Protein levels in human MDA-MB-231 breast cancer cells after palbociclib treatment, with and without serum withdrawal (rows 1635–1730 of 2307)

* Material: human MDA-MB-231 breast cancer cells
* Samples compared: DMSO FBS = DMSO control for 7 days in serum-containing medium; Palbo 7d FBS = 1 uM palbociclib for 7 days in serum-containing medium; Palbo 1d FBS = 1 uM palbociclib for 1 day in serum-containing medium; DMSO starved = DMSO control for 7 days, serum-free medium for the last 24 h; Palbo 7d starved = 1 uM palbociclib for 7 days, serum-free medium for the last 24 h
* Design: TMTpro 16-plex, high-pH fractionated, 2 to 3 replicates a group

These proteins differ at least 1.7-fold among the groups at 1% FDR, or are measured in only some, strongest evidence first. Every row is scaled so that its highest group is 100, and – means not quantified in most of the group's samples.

| Symbol | Protein id | DMSO FBS | Palbo 7d FBS | Palbo 1d FBS | DMSO starved | Palbo 7d starved |
| --- | --- | --- | --- | --- | --- | --- |
| YTHDF2 | Q9Y5A9 | 100 | 54 | 97 | 86 | 57 |
| POLD4 | Q9HCU8 | 47 | 63 | 100 | 93 | 64 |
| NPM1 | P06748 | 100 | 49 | 97 | 86 | 53 |
| TBC1D2 | Q9BYX2 | 60 | 100 | 70 | 56 | 98 |
| GPHN | Q9NQX3 | 97 | 56 | 100 | 88 | 58 |
| PRDX6 | P30041 | 50 | 88 | 54 | 52 | 100 |
| CIZ1 | Q9ULV3 | 100 | 53 | 75 | 99 | 56 |
| MED28 | Q9H204 | 100 | 52 | 85 | 87 | 51 |
| SCAMP1 | O15126 | 56 | 100 | 63 | 57 | 96 |
| ABCC5 | O15440 | 56 | 100 | 52 | 52 | 71 |
| RPS10 | P46783 | 100 | 54 | 96 | 82 | 60 |
| PEA15 | Q15121 | 46 | 100 | 48 | 39 | 99 |
| ERP44 | Q9BS26 | 56 | 100 | 55 | 53 | 100 |
| ADNP | Q9H2P0 | 97 | 56 | 92 | 100 | 58 |
| HIP1R | O75146 | 57 | 100 | 60 | 56 | 96 |
| QPCTL | Q9NXS2 | 55 | 100 | 62 | 58 | 100 |
| SEC23A | Q15436 | 56 | 92 | 62 | 60 | 100 |
| FARP1 | Q9Y4F1 | 53 | 100 | 53 | 60 | 94 |
| HNRNPR | O43390 | 100 | 54 | 94 | 93 | 56 |
| SLC27A1 | Q6PCB7 | 55 | 100 | 67 | 64 | 99 |
| HSDL1 | Q3SXM5 | 56 | 100 | 57 | 61 | 97 |
| CBX1 | P83916 | 100 | 55 | 63 | 93 | 46 |
| MED8 | Q96G25 | 100 | 59 | 89 | 91 | 56 |
| CEP170B | Q9Y4F5 | 38 | 100 | 78 | 47 | 77 |
| RAB11FIP1 | Q6WKZ4 | 62 | 100 | 64 | 52 | 85 |
| SSBP4 | Q9BWG4 | 100 | 54 | 93 | 98 | 56 |
| ZC3H11A | O75152 | 100 | 56 | 86 | 100 | 58 |
| RBM4 | Q9BWF3 | 85 | 55 | 85 | 100 | 63 |
| RPF1 | Q9H9Y2 | 100 | 56 | 94 | 94 | 57 |
| TNFRSF1A | P19438 | 48 | 100 | 43 | 53 | 69 |
| FLNB | O75369 | 51 | 100 | 57 | 53 | 90 |
| LPCAT3 | Q6P1A2 | 53 | 100 | 50 | 60 | 96 |
| TOM1L2 | Q6ZVM7 | 56 | 100 | 60 | 63 | 95 |
| HNRNPAB | Q99729 | 100 | 49 | 86 | 90 | 50 |
| TRIM65 | Q6PJ69 | 96 | 51 | 100 | 83 | 48 |
| FBRS | Q9HAH7 | 100 | 55 | 93 | 98 | 58 |
| GTF3C5 | Q9Y5Q8 | 100 | 56 | 86 | 94 | 59 |
| CYP51A1 | Q16850 | 53 | 100 | 59 | 75 | 74 |
| NXF1 | Q9UBU9 | 100 | 56 | 90 | 99 | 59 |
| RAD51C | O43502 | 100 | 53 | 68 | 94 | 55 |
| POLR2G | P62487 | 100 | 57 | 84 | 94 | 56 |
| QTRT2 | Q9H974 | 100 | 59 | 94 | 89 | 54 |
| EBNA1BP2 | Q99848 | 100 | 49 | 94 | 91 | 51 |
| CPD | O75976 | 65 | 100 | 55 | 62 | 97 |
| TDG | Q13569 | 47 | 54 | 100 | 50 | 50 |
| PARP4 | Q9UKK3 | 56 | 99 | 61 | 62 | 100 |
| CORO1B | Q9BR76 | 50 | 94 | 58 | 49 | 100 |
| DPH5 | Q9H2P9 | 91 | 55 | 100 | 71 | 56 |
| FZD6 | O60353 | 68 | 100 | 52 | 64 | 69 |
| CCAR2 | Q8N163 | 100 | 55 | 97 | 97 | 58 |
| GLMP | Q8WWB7 | 54 | 100 | 56 | 51 | 95 |
| ACOX3 | O15254 | 54 | 97 | 53 | 55 | 100 |
| ENDOG | Q14249 | 53 | 95 | 62 | 53 | 100 |
| EIF1AX | P47813 | 100 | 55 | 92 | 84 | 60 |
| LLPH | Q9BRT6 | 84 | 48 | 100 | 83 | 49 |
| TCEA3 | O75764 | 82 | 51 | 64 | 100 | 51 |
| NUBPL | Q8TB37 | 53 | 89 | 55 | 54 | 100 |
| CDC25C | P30307 | 90 | 64 | 55 | 100 | 62 |
| ITGA1 | P56199 | 57 | 94 | 46 | 68 | 100 |
| EPHX1 | P07099 | 56 | 96 | 56 | 71 | 100 |
| LYRM7 | Q5U5X0 | 99 | 49 | 100 | 83 | 50 |
| USP10 | Q14694 | 100 | 59 | 95 | 84 | 56 |
| DAP | P51397 | 56 | 83 | 64 | 59 | 100 |
| SMARCB1 | Q12824 | 100 | 58 | 92 | 98 | 56 |
| PPID | Q08752 | 95 | 54 | 100 | 82 | 56 |
| CAST | P20810 | 54 | 86 | 58 | 61 | 100 |
| ECD | O95905 | 100 | 57 | 89 | 77 | 55 |
| POMP | Q9Y244 | 99 | 56 | 95 | 100 | 59 |
| BAZ2A | Q9UIF9 | 97 | 62 | 99 | 100 | 57 |
| PDP1 | Q9P0J1 | 56 | 95 | 59 | 63 | 100 |
| ACADVL | P49748 | 57 | 95 | 57 | 62 | 100 |
| SRCAP | Q6ZRS2 | 100 | 57 | 90 | 98 | 58 |
| OSBPL5 | Q9H0X9 | 40 | 90 | 60 | 77 | 100 |
| PFKFB4 | Q16877 | 47 | 100 | 54 | 57 | 85 |
| CDCA2 | Q69YH5 | 100 | 62 | 54 | 92 | 63 |
| NCBP1 | Q09161 | 100 | 54 | 91 | 89 | 54 |
| UBE2E1 | P51965 | 95 | 59 | 100 | 87 | 54 |
| RPA3 | P35244 | 100 | 51 | 81 | 91 | 58 |
| CTBP2 | P56545 | 100 | 59 | 93 | 96 | 57 |
| JPH1 | Q9HDC5 | 100 | 54 | 61 | 73 | 52 |
| ABCF1 | Q8NE71 | 99 | 54 | 100 | 84 | 54 |
| ETS1 | P14921 | 100 | 69 | 75 | 79 | 54 |
| DNTTIP1 | Q9H147 | 97 | 57 | 89 | 100 | 57 |
| CTCF | P49711 | 93 | 49 | 84 | 100 | 52 |
| NPAT | Q14207 | 100 | 59 | 62 | 92 | 54 |
| PMF1 | Q6P1K2 | 98 | 54 | 76 | 100 | 56 |
| PCNP | Q8WW12 | 100 | 55 | 99 | 96 | 60 |
| PA2G4 | Q9UQ80 | 100 | 49 | 94 | 79 | 52 |
| HEBP1 | Q9NRV9 | 57 | 90 | 61 | 57 | 100 |
| HAUS8 | Q9BT25 | 100 | 56 | 61 | 76 | 55 |
| ARPIN | Q7Z6K5 | 89 | 56 | 72 | 100 | 58 |
| G3BP1 | Q13283 | 100 | 53 | 94 | 84 | 55 |
| ZNF217 | O75362 | 100 | 65 | 70 | 92 | 55 |
| LAMB2 | P55268 | 46 | 100 | 58 | 59 | 99 |
| LSM14A | Q8ND56 | 100 | 57 | 91 | 96 | 58 |
| ECI2 | O75521 | 57 | 96 | 61 | 59 | 100 |